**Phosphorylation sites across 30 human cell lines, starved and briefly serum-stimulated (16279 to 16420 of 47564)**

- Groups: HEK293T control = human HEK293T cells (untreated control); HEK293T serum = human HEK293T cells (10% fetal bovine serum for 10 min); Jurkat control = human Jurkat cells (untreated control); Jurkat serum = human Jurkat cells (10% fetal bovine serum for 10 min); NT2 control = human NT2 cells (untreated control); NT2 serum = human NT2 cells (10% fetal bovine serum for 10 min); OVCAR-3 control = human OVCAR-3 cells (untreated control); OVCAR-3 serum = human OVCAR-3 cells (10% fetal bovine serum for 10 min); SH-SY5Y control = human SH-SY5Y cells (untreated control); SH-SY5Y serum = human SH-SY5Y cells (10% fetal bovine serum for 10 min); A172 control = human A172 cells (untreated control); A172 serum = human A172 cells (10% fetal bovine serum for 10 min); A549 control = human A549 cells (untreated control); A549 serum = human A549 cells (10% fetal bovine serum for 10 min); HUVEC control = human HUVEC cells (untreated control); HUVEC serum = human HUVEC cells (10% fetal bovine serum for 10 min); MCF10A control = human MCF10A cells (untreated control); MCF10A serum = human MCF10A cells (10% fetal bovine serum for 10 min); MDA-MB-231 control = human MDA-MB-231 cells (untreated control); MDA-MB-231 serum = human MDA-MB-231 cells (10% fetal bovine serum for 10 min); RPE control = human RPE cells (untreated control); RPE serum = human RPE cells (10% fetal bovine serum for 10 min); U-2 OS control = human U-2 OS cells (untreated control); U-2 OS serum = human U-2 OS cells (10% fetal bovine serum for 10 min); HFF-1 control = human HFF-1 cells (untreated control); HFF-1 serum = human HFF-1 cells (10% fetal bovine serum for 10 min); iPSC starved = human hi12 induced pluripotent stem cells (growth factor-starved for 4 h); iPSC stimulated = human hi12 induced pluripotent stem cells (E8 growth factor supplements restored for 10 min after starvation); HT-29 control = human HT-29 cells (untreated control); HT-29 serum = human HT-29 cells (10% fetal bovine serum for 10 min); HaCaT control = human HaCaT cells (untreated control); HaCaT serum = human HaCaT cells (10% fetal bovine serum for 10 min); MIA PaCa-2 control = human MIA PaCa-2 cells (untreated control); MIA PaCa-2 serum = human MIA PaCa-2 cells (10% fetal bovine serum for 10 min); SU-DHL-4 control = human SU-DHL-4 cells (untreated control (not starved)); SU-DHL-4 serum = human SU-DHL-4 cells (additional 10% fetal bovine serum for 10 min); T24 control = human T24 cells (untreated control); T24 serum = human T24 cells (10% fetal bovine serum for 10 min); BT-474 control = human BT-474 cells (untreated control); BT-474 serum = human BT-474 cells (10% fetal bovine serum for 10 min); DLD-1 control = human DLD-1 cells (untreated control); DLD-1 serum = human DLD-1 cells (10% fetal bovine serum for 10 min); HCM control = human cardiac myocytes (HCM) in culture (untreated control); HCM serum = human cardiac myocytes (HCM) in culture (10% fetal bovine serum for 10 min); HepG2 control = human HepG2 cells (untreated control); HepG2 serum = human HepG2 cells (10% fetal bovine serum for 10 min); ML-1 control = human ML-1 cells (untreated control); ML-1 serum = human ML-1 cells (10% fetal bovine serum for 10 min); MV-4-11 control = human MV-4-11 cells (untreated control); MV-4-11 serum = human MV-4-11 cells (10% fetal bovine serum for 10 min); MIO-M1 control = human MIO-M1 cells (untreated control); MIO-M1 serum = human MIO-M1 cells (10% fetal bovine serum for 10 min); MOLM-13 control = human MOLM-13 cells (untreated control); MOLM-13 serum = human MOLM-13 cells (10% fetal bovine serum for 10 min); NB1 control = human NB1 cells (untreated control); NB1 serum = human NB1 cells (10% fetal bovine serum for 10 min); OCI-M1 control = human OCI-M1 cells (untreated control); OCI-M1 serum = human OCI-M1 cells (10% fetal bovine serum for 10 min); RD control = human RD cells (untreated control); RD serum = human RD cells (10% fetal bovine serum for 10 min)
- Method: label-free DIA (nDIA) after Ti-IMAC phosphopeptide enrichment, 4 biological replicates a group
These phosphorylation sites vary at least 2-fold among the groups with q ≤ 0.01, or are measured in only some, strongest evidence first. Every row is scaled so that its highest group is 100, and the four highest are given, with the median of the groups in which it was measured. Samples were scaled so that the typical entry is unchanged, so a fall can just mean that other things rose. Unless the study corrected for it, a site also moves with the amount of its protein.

ARHGEF40 S1480 (Rho guanine nucleotide exchange factor 40) [Q8TER5]: U-2 OS control (100), U-2 OS serum (86), HepG2 control (50), RPE serum (44), median of 40 (12); SON S94 (Protein SON) [P18583]: HCM serum (100), MV-4-11 control (92), MV-4-11 serum (83), DLD-1 serum (74), median of 60 (27); POLR2A T1915 (DNA-directed RNA polymerase II subunit RPB1) [P24928]: Jurkat serum (100), HFF-1 serum (99), HaCaT control (85), HaCaT serum (62), median of 10 (44); MECOM S624 (Histone-lysine N-methyltransferase MECOM) [Q03112]: T24 control (100), HT-29 control (62), HT-29 serum (61), HUVEC control (57), median of 36 (18); RALGAPA1 S773 (Ral GTPase-activating protein subunit alpha-1) [Q6GYQ0]: MCF10A serum (100), SH-SY5Y serum (98), RPE serum (95), HepG2 serum (86), median of 58 (43); MPG S78 (DNA-3-methyladenine glycosylase) [P29372]: HEK293T control (100), MOLM-13 serum (97), T24 control (81), MOLM-13 control (74), median of 48 (31); LIMK2 S298 (LIM domain kinase 2) [P53671]: T24 serum (100), HepG2 control (100), HUVEC serum (75), T24 control (68), median of 48 (12); TADA2A S361 (Transcriptional adapter 2-alpha) [O75478]: HEK293T serum (100), HEK293T control (71), T24 control (69), SH-SY5Y serum (37), median of 44 (14); MDH2 S317 (Malate dehydrogenase, mitochondrial) [P40926]: HepG2 control (100), BT-474 serum (54), MCF10A control (42), BT-474 control (37), median of 18 (21); ZHX3 S946 (Zinc fingers and homeoboxes protein 3) [Q9H4I2]: HFF-1 control (100), HFF-1 serum (87), RPE control (70), RPE serum (70), median of 60 (33); ARFGAP3 S455 (ADP-ribosylation factor GTPase-activating protein 3) [Q9NP61]: HCM control (100), HCM serum (74), HFF-1 control (60), HepG2 control (51), median of 18 (23); MAPKAPK2 S9 (MAP kinase-activated protein kinase 2) [P49137]: MCF10A serum (100), HCM serum (88), U-2 OS serum (74), MDA-MB-231 serum (70), median of 60 (19); ZBTB45 T186 (Zinc finger and BTB domain-containing protein 45) [Q96K62]: MIO-M1 control (100), MIO-M1 serum (77), RPE serum (62), T24 control (60), median of 34 (20); AKAP11 T915 (A-kinase anchor protein 11) [Q9UKA4]: MV-4-11 serum (100), MV-4-11 control (96), SU-DHL-4 control (87), OCI-M1 control (85), median of 20 (47); DENND2C S271 (DENN domain-containing protein 2C) [Q68D51]: MCF10A serum (100), HEK293T serum (65), HaCaT serum (63), U-2 OS serum (54), median of 30 (12); BORA S325 (Protein aurora borealis) [Q6PGQ7]: Jurkat control (100), Jurkat serum (99), MOLM-13 control (93), MOLM-13 serum (89), median of 50 (15); RBM14 S651 (RNA-binding protein 14) [Q96PK6]: MV-4-11 serum (100), Jurkat serum (89), MV-4-11 control (84), Jurkat control (62), median of 16 (25); PRR12 T1192 (Proline-rich protein 12) [Q9ULL5]: iPSC starved (100), iPSC stimulated (99), OCI-M1 serum (48), OCI-M1 control (45), median of 28 (31); PCNT S2878 (Pericentrin) [O95613]: NT2 control (100), NT2 serum (40), RPE serum (33), BT-474 serum (26), median of 42 (8); FAM114A2 S2 (Protein FAM114A2) [Q9NRY5]: Jurkat serum (100), Jurkat control (63), U-2 OS serum (52), U-2 OS control (41), median of 40 (16); NEDD9 Y345 (Enhancer of filamentation 1) [Q14511]: HepG2 serum (100), HepG2 control (98), A549 control (32), A549 serum (31), median of 30 (8); ADGRL1 S1447 (Adhesion G protein-coupled receptor L1) [O94910]: NB1 serum (100), NB1 control (90), MIA PaCa-2 control (34), MIA PaCa-2 serum (32), median of 30 (10); TMPO S351 (Lamina-associated polypeptide 2, isoform alpha) [P42166]: T24 control (100), RD serum (71), RD control (69), T24 serum (68), median of 60 (35); PAK4 S181 (Serine/threonine-protein kinase PAK 4) [O96013]: OVCAR-3 control (100), OVCAR-3 serum (92), HUVEC control (88), HT-29 serum (86), median of 60 (40); KANK2 S463 (KN motif and ankyrin repeat domain-containing protein 2) [Q63ZY3]: HCM serum (100), HFF-1 serum (27), HCM control (27), SU-DHL-4 control (18), median of 12 (3); FMNL3 T453 (Formin-like protein 3) [Q8IVF7]: MIO-M1 control (100), MIO-M1 serum (59), HUVEC serum (37), HCM control (33), median of 28 (7); EOMES S107 (Eomesodermin homolog) [O95936]: Jurkat serum (100), Jurkat control (88), MIA PaCa-2 serum (80), MIA PaCa-2 control (58), median of 12 (6).
PIKFYVE S1544 (1-phosphatidylinositol 3-phosphate 5-kinase) [Q9Y2I7]: MIO-M1 control (100), A172 control (88), NB1 control (86), RD serum (83), median of 60 (27); MAPKAP1 S186 (Target of rapamycin complex 2 subunit MAPKAP1) [Q9BPZ7]: BT-474 control (100), BT-474 serum (99), HCM serum (68), HCM control (63), median of 60 (18); RAB6A S184 (Ras-related protein Rab-6A) [P20340]: HFF-1 control (100), BT-474 control (81), BT-474 serum (79), MCF10A control (58), median of 60 (15); BLTP2 S2094 (Bridge-like lipid transfer protein family member 2) [Q14667]: HaCaT control (100), OVCAR-3 control (88), HaCaT serum (76), OVCAR-3 serum (64), median of 24 (11); NEFM S30 (Neurofilament medium polypeptide) [P07197]: NB1 serum (100), NB1 control (99), HEK293T serum (38), HEK293T control (35), median of 14 (11); MAP1B S2414 (Microtubule-associated protein 1B) [P46821]: NB1 serum (100), NB1 control (88), MIO-M1 serum (51), MIO-M1 control (48), median of 30 (20); RACGAP1 S628 (Rac GTPase-activating protein 1) [Q9H0H5]: T24 control (100), HaCaT control (63), HaCaT serum (58), HT-29 control (54), median of 58 (25); RNF11 Y49 (RING finger protein 11) [Q9Y3C5]: HUVEC control (100), iPSC stimulated (71), A172 control (41), iPSC starved (26), median of 20 (7); MSL2 S551 (E3 ubiquitin-protein ligase MSL2) [Q9HCI7]: SU-DHL-4 control (100), SU-DHL-4 serum (79), Jurkat serum (62), Jurkat control (57), median of 42 (13); SSR1 S247 (Translocon-associated protein subunit alpha) [P43307]: MOLM-13 control (100), U-2 OS serum (97), MOLM-13 serum (88), Jurkat serum (72), median of 24 (24); DBNL S141 (Drebrin-like protein) [Q9UJU6]: SU-DHL-4 control (100), SU-DHL-4 serum (80), MIO-M1 serum (27), HCM control (25), median of 30 (6); FAM124A S302 (Protein FAM124A) [Q86V42]: iPSC stimulated (100), iPSC starved (94), NT2 control (23), OVCAR-3 serum (22), median of 12 (4); ARID5A S297 (AT-rich interactive domain-containing protein 5A) [Q03989]: U-2 OS serum (100), NT2 serum (99), MDA-MB-231 serum (99), NT2 control (97), median of 38 (25); VAMP3 S63 (Vesicle-associated membrane protein 3) [Q15836]: HCM serum (100), HUVEC serum (99), HFF-1 serum (89), HCM control (89), median of 56 (21); ANKS1A S652 (Ankyrin repeat and SAM domain-containing protein 1A) [Q92625]: HT-29 serum (100), HT-29 control (78), OVCAR-3 serum (76), OVCAR-3 control (35), median of 34 (5); MLXIPL S196 (Carbohydrate-responsive element-binding protein) [Q9NP71]: HepG2 serum (100), HepG2 control (34), A549 control (10), A549 serum (9), median of 10 (3); PDLIM1 S215 (PDZ and LIM domain protein 1) [O00151]: iPSC starved (100), iPSC stimulated (90), HaCaT control (78), HaCaT serum (49), median of 24 (4); CDK11B S232 (Cyclin-dependent kinase 11B) [P21127]: SU-DHL-4 control (100), Jurkat control (95), Jurkat serum (93), DLD-1 control (72), median of 48 (24); LARP1B S60 (La-related protein 1B) [Q659C4]: OVCAR-3 serum (100), OVCAR-3 control (82), MIA PaCa-2 control (57), MIA PaCa-2 serum (51), median of 60 (21); FXR1 S409 (RNA-binding protein FXR1) [P51114]: iPSC stimulated (100), NT2 serum (93), A172 serum (85), MIA PaCa-2 control (85), median of 60 (26); ORC2 S280 (Origin recognition complex subunit 2) [Q13416]: NT2 control (100), iPSC starved (99), SH-SY5Y control (97), iPSC stimulated (96), median of 52 (46); TET3 S126 (Methylcytosine dioxygenase TET3) [O43151]: BT-474 serum (100), NB1 serum (88), BT-474 control (80), NB1 control (76), median of 30 (19); WDR62 S1070 (WD repeat-containing protein 62) [O43379]: MDA-MB-231 control (100), MDA-MB-231 serum (100), OCI-M1 serum (69), OCI-M1 control (68), median of 50 (25); INPP5E S241 (Phosphatidylinositol polyphosphate 5-phosphatase type IV) [Q9NRR6]: NB1 serum (100), NB1 control (90), ML-1 control (79), MIO-M1 control (74), median of 36 (8); FAM83H S850 (Protein FAM83H) [Q6ZRV2]: BT-474 serum (100), HaCaT control (78), BT-474 control (72), HaCaT serum (69), median of 38 (9); HAUS6 S715 (HAUS augmin-like complex subunit 6) [Q7Z4H7]: OVCAR-3 control (100), OVCAR-3 serum (98), SH-SY5Y control (94), HEK293T control (89), median of 28 (39); UHRF2 S643 (E3 ubiquitin-protein ligase UHRF2) [Q96PU4]: OCI-M1 serum (100), OCI-M1 control (98), HUVEC serum (72), HUVEC control (61), median of 58 (19).
KIAA1671 S774 (Uncharacterized protein KIAA1671) [Q9BY89]: HaCaT control (100), MCF10A serum (88), HaCaT serum (69), MCF10A control (64), median of 48 (20); PICALM S474 (Phosphatidylinositol-binding clathrin assembly protein) [Q13492]: OCI-M1 serum (100), OCI-M1 control (86), RPE control (51), RPE serum (35), median of 58 (7); AFTPH T291 (Aftiphilin) [Q6ULP2]: Jurkat serum (100), Jurkat control (65), SU-DHL-4 serum (65), MV-4-11 control (62), median of 50 (22); TNKS1BP1 S1103 (182 kDa tankyrase-1-binding protein) [Q9C0C2]: HaCaT serum (100), BT-474 serum (89), HaCaT control (82), MCF10A serum (78), median of 60 (29); MYO6 S1155 (Unconventional myosin-VI) [Q9UM54]: HaCaT serum (100), HaCaT control (92), OVCAR-3 control (36), OVCAR-3 serum (31), median of 20 (7); ATG9A S675 (Autophagy-related protein 9A) [Q7Z3C6]: A549 control (100), ML-1 control (94), HEK293T control (85), HEK293T serum (83), median of 34 (40); TNKS1BP1 S872 (182 kDa tankyrase-1-binding protein) [Q9C0C2]: HaCaT control (100), HaCaT serum (82), OVCAR-3 control (62), OVCAR-3 serum (61), median of 60 (26); NR3C1 T8 (Glucocorticoid receptor) [P04150]: MCF10A control (100), MCF10A serum (85), A549 serum (75), HFF-1 serum (65), median of 40 (37); TJP1 S912 (Tight junction protein 1) [Q07157]: A549 control (100), A549 serum (95), BT-474 control (68), BT-474 serum (64), median of 50 (25); LIN28B S105 (Protein lin-28 homolog B) [Q6ZN17]: HepG2 control (100), iPSC starved (96), HepG2 serum (92), iPSC stimulated (87), median of 16 (19); REPIN1 S426 (DNA-binding protein REPIN1) [Q9BWE0]: MV-4-11 serum (100), MV-4-11 control (95), OCI-M1 control (94), MOLM-13 control (92), median of 22 (41); INAVA S616 (Innate immunity activator protein) [Q3KP66]: A549 serum (100), DLD-1 serum (96), DLD-1 control (31), A549 control (30), median of 20 (4); TAGLN2 S185 (Transgelin-2) [P37802]: ML-1 control (100), MCF10A serum (74), HT-29 control (67), A172 control (63), median of 58 (21); QSOX2 S578 (Sulfhydryl oxidase 2) [Q6ZRP7]: MDA-MB-231 serum (100), A172 serum (62), MDA-MB-231 control (53), HepG2 serum (47), median of 22 (16); AFDN S1083 (Afadin) [P55196]: HepG2 control (100), HepG2 serum (93), MCF10A control (89), MCF10A serum (80), median of 56 (34); PDE3B S554 (cGMP-inhibited 3',5'-cyclic phosphodiesterase 3B) [Q13370]: MV-4-11 serum (100), MV-4-11 control (98), MOLM-13 control (20), HT-29 control (13), median of 14 (5); DLG1 S143 (Disks large homolog 1) [Q12959]: RPE serum (100), HFF-1 control (85), HFF-1 serum (78), RPE control (35), median of 48 (12); HOOK1 T699 (Protein Hook homolog 1) [Q9UJC3]: HT-29 control (100), HT-29 serum (87), DLD-1 control (66), OVCAR-3 control (61), median of 22 (15); TTC4 S47 (Tetratricopeptide repeat protein 4) [O95801]: NT2 serum (100), NT2 control (85), SH-SY5Y control (80), SH-SY5Y serum (56), median of 30 (19); SYTL2 S322 (Synaptotagmin-like protein 2) [Q9HCH5]: DLD-1 serum (100), BT-474 serum (62), DLD-1 control (47), HFF-1 serum (37), median of 30 (8); KIAA0232 S814 (Uncharacterized protein KIAA0232) [Q92628]: RPE serum (100), A549 serum (87), MV-4-11 serum (79), RPE control (78), median of 56 (30); STAT3 S727 (Signal transducer and activator of transcription 3) [P40763]: HCM control (100), ML-1 serum (84), MIO-M1 serum (82), HepG2 serum (78), median of 60 (34); GTF2E2 S18 (Transcription initiation factor IIE subunit beta) [P29084]: RD control (100), HCM serum (94), RD serum (89), ML-1 serum (74), median of 24 (20); C2CD5 S305 (C2 domain-containing protein 5) [Q86YS7]: HT-29 control (100), HT-29 serum (94), HaCaT serum (76), MCF10A serum (75), median of 58 (27); CTNND2 S267 (Catenin delta-2) [Q9UQB3]: BT-474 control (100), BT-474 serum (97), ML-1 serum (32), ML-1 control (30), median of 16 (7); ERCC6L S774 (DNA excision repair protein ERCC-6-like) [Q2NKX8]: MDA-MB-231 serum (100), iPSC stimulated (85), HEK293T serum (82), MDA-MB-231 control (80), median of 40 (34); REST S734 (RE1-silencing transcription factor) [Q13127]: U-2 OS control (100), HUVEC serum (66), U-2 OS serum (66), MOLM-13 control (64), median of 58 (26).
ARAF T318 (Serine/threonine-protein kinase A-Raf) [P10398]: MOLM-13 serum (100), OCI-M1 serum (89), NB1 serum (86), MOLM-13 control (82), median of 24 (38); GPATCH2L S137 (G patch domain-containing protein 2-like) [Q9NWQ4]: HFF-1 serum (100), HCM serum (63), RPE serum (54), ML-1 serum (53), median of 42 (10); MAP2 T258 (Microtubule-associated protein 2) [P11137]: NB1 serum (100), NB1 control (84), RD serum (3), ML-1 serum (2), median of 16 (1); FRAT1 S249 (Proto-oncogene FRAT1) [Q92837]: OVCAR-3 control (100), SU-DHL-4 control (84), HEK293T control (82), SU-DHL-4 serum (70), median of 34 (15); CHAF1A T259 (Chromatin assembly factor 1 subunit A) [Q13111]: iPSC starved (100), iPSC stimulated (93), SU-DHL-4 control (88), NT2 control (86), median of 44 (47); EEIG1 S189 (Early estrogen-induced gene 1 protein) [Q5T9C2]: A172 control (100), HaCaT serum (99), A172 serum (97), HaCaT control (84), median of 36 (27); TUBA1B S232 (Tubulin alpha-1B chain) [P68363]: MOLM-13 serum (100), MOLM-13 control (91), SU-DHL-4 serum (86), SU-DHL-4 control (49), median of 54 (11); NEK7 S5 (Serine/threonine-protein kinase Nek7) [Q8TDX7]: HFF-1 control (100), A172 serum (58), HCM control (40), HUVEC control (39), median of 34 (15); ZNF518A S655 (Zinc finger protein 518A) [Q6AHZ1]: HepG2 serum (100), BT-474 serum (95), OCI-M1 control (87), DLD-1 serum (85), median of 54 (14); NES S323 (Nestin) [P48681]: RD control (100), RD serum (98), iPSC stimulated (61), iPSC starved (58), median of 26 (23); NEK1 S418 (Serine/threonine-protein kinase Nek1) [Q96PY6]: HCM serum (100), HCM control (77), HEK293T control (74), HFF-1 serum (43), median of 44 (10); VGLL2 S264 (Transcription cofactor vestigial-like protein 2) [Q8N8G2]: RD control (100), RD serum (91), U-2 OS control (4), U-2 OS serum (4), median of 6 (4); KIAA1671 S1760 (Uncharacterized protein KIAA1671) [Q9BY89]: U-2 OS serum (100), MCF10A serum (85), RPE serum (64), HCM serum (60), median of 50 (21); LARP1 T376 (La-related protein 1) [Q6PKG0]: NB1 serum (100), NB1 control (83), ML-1 serum (61), T24 serum (58), median of 60 (17); EIF4A2 T81 (Eukaryotic initiation factor 4A-II) [Q14240]: MOLM-13 serum (100), OCI-M1 serum (88), MOLM-13 control (78), SU-DHL-4 control (78), median of 16 (11); SRRM2 T367 (Serine/arginine repetitive matrix protein 2) [Q9UQ35]: NB1 serum (100), NB1 control (99), MIO-M1 control (92), HFF-1 serum (83), median of 58 (50); AKAP13 S1411 (A-kinase anchor protein 13) [Q12802]: ML-1 control (100), SU-DHL-4 serum (90), ML-1 serum (83), HaCaT control (68), median of 60 (22); PRUNE2 S1842 (Protein prune homolog 2) [Q8WUY3]: HCM control (100), HCM serum (92), NB1 control (88), MIO-M1 control (78), median of 24 (8); OXR1 S16 (Oxidation resistance protein 1) [Q8N573]: HCM control (100), HCM serum (73), HFF-1 control (62), MIO-M1 serum (37), median of 20 (9); RPGR S518 (X-linked retinitis pigmentosa GTPase regulator) [Q92834]: HUVEC control (100), HUVEC serum (93), A549 control (76), A549 serum (71), median of 60 (26); CDC25C S168 (M-phase inducer phosphatase 3) [P30307]: DLD-1 serum (100), iPSC stimulated (82), A172 serum (80), U-2 OS serum (75), median of 56 (24); PCNP S142 (PEST proteolytic signal-containing nuclear protein) [Q8WW12]: RPE serum (100), ML-1 serum (81), MIO-M1 serum (54), NB1 serum (37), median of 18 (3); TCF3 S359 (Transcription factor E2-alpha) [P15923]: Jurkat control (100), iPSC stimulated (73), Jurkat serum (70), BT-474 serum (51), median of 24 (26); AZI2 S353 (5-azacytidine-induced protein 2) [Q9H6S1]: A172 serum (100), A172 control (86), HFF-1 control (75), NB1 control (52), median of 54 (23); USP21 S93 (Ubiquitin carboxyl-terminal hydrolase 21) [Q9UK80]: NB1 control (100), NB1 serum (99), BT-474 serum (98), BT-474 control (74), median of 60 (12); SHROOM4 S411 (Protein Shroom4) [Q9ULL8]: HUVEC control (100), HUVEC serum (43), MIO-M1 serum (19), MIO-M1 control (11), median of 14 (4); POGZ S1338 (Pogo transposable element with ZNF domain) [Q7Z3K3]: NT2 control (100), NT2 serum (86), NB1 control (52), NB1 serum (51), median of 60 (21).
SMARCA4 S332 (SWI/SNF-related matrix-associated actin-dependent regulator of chromatin subfamily A member 4) [P51532]: SH-SY5Y serum (100), SH-SY5Y control (95), SU-DHL-4 control (94), NT2 control (91), median of 58 (22); PRRC2A T997 (Protein PRRC2A) [P48634]: BT-474 serum (100), HCM serum (77), T24 serum (57), BT-474 control (50), median of 18 (20); SLC4A4 S245 (Electrogenic sodium bicarbonate cotransporter 1) [Q9Y6R1]: HFF-1 control (100), HFF-1 serum (45), RPE control (44), A549 control (36), median of 20 (12); G6PD Y401 (Glucose-6-phosphate 1-dehydrogenase) [P11413]: A549 control (100), A549 serum (86), SU-DHL-4 control (49), SU-DHL-4 serum (42), median of 20 (16); UBR5 S327 (E3 ubiquitin-protein ligase UBR5) [O95071]: MOLM-13 serum (100), MOLM-13 control (85), T24 control (65), RPE serum (59), median of 60 (12); GPATCH4 T4 (G patch domain-containing protein 4) [Q5T3I0]: OCI-M1 serum (100), OCI-M1 control (99), HEK293T control (50), Jurkat serum (46), median of 42 (21); BNC2 T519 (Zinc finger protein basonuclin-2) [Q6ZN30]: HCM control (100), HCM serum (58), NB1 serum (29), NB1 control (27), median of 26 (9); FLNB S2113 (Filamin-B) [O75369]: HUVEC control (100), HUVEC serum (77), MCF10A control (21), HT-29 control (16), median of 30 (6); CCM2 S393 (Cerebral cavernous malformations 2 protein) [Q9BSQ5]: HCM serum (100), HCM control (72), MCF10A serum (68), MIO-M1 serum (64), median of 48 (25); CCAR1 S456 (Cell division cycle and apoptosis regulator protein 1) [Q8IX12]: MV-4-11 serum (100), MV-4-11 control (88), NT2 serum (83), OCI-M1 control (79), median of 60 (24); EFHD2 S11 (EF-hand domain-containing protein D2) [Q96C19]: T24 control (100), T24 serum (77), A549 serum (47), A549 control (38), median of 52 (10); PER1 S704 (Period circadian protein homolog 1) [O15534]: MCF10A control (100), MOLM-13 control (64), MOLM-13 serum (63), MCF10A serum (58), median of 50 (24); SAFB2 S194 (Scaffold attachment factor B2) [Q14151]: HaCaT serum (100), MV-4-11 control (75), NT2 serum (59), NT2 control (58), median of 32 (36); ROR1 S776 (Inactive tyrosine-protein kinase transmembrane receptor ROR1) [Q01973]: iPSC starved (100), iPSC stimulated (99), NT2 control (67), NT2 serum (59), median of 24 (16); RPS5 T14 (Small ribosomal subunit protein uS7) [P46782]: MOLM-13 control (100), MOLM-13 serum (85), A549 control (44), RPE serum (44), median of 60 (20); GYS1 S641 (Glycogen [starch] synthase, muscle) [P13807]: Jurkat serum (100), Jurkat control (73), MOLM-13 control (53), MOLM-13 serum (50), median of 56 (12); TUBG1 S284 (Tubulin gamma-1 chain) [P23258]: NB1 control (100), SH-SY5Y control (82), SH-SY5Y serum (70), NB1 serum (66), median of 60 (28); PEAR1 S918 (Platelet endothelial aggregation receptor 1) [Q5VY43]: HUVEC serum (100), HUVEC control (53), MDA-MB-231 serum (7), HCM serum (6), median of 10 (4); URI1 S372 (Unconventional prefoldin RPB5 interactor 1) [O94763]: MCF10A serum (100), OVCAR-3 serum (100), HCM serum (98), MCF10A control (93), median of 60 (27); SRRM2 S300 (Serine/arginine repetitive matrix protein 2) [Q9UQ35]: SU-DHL-4 control (100), SU-DHL-4 serum (86), HepG2 control (59), MV-4-11 serum (51), median of 60 (16); BRIP1 S990 (Fanconi anemia group J protein) [Q9BX63]: SH-SY5Y control (100), SU-DHL-4 serum (85), SU-DHL-4 control (81), HEK293T control (73), median of 36 (15); ALKBH5 S64 (RNA demethylase ALKBH5) [Q6P6C2]: Jurkat serum (100), Jurkat control (67), MV-4-11 serum (64), U-2 OS serum (64), median of 42 (10); MTMR1 S43 (Phosphatidylinositol-3-phosphate phosphatase MTMR1) [Q13613]: HT-29 control (100), HCM control (55), HaCaT control (41), HT-29 serum (33), median of 44 (8); TEX2 S538 (Testis-expressed protein 2) [Q8IWB9]: HCM serum (100), MIO-M1 serum (93), HCM control (47), A172 serum (22), median of 44 (7); KNOP1 S119 (Lysine-rich nucleolar protein 1) [Q1ED39]: iPSC starved (100), iPSC stimulated (97), NT2 control (78), Jurkat serum (77), median of 58 (30); BLTP3B S1402 (Bridge-like lipid transfer protein family member 3B) [A0JNW5]: HCM control (100), HCM serum (94), MV-4-11 control (78), MOLM-13 serum (76), median of 34 (26); EPS15L1 S593 (Epidermal growth factor receptor substrate 15-like 1) [Q9UBC2]: MDA-MB-231 serum (100), MIA PaCa-2 serum (75), ML-1 serum (70), SU-DHL-4 serum (68), median of 60 (27).
BARD1 T394 (BRCA1-associated RING domain protein 1) [Q99728]: NT2 control (100), SU-DHL-4 serum (88), DLD-1 control (80), BT-474 serum (76), median of 54 (27); RETREG1 S153 (Reticulophagy regulator 1) [Q9H6L5]: A172 control (100), A172 serum (57), RPE control (29), RPE serum (21), median of 22 (6); RBMX S316 (RNA-binding motif protein, X chromosome) [P38159]: SU-DHL-4 serum (100), U-2 OS serum (64), MV-4-11 serum (64), SU-DHL-4 control (63), median of 38 (14); YES1 Y426 (Tyrosine-protein kinase Yes) [P07947]: Jurkat control (100), SU-DHL-4 serum (92), HaCaT serum (89), HaCaT control (81), median of 60 (20); VIM S87 (Vimentin) [P08670]: HFF-1 serum (100), HFF-1 control (83), HUVEC serum (52), HCM control (31), median of 22 (19); TAF3 S291 (Transcription initiation factor TFIID subunit 3) [Q5VWG9]: SU-DHL-4 control (100), SU-DHL-4 serum (92), HepG2 control (49), HepG2 serum (46), median of 54 (10); RAB14 S180 (Ras-related protein Rab-14) [P61106]: HFF-1 control (100), HFF-1 serum (89), HCM control (81), SU-DHL-4 serum (73), median of 60 (20).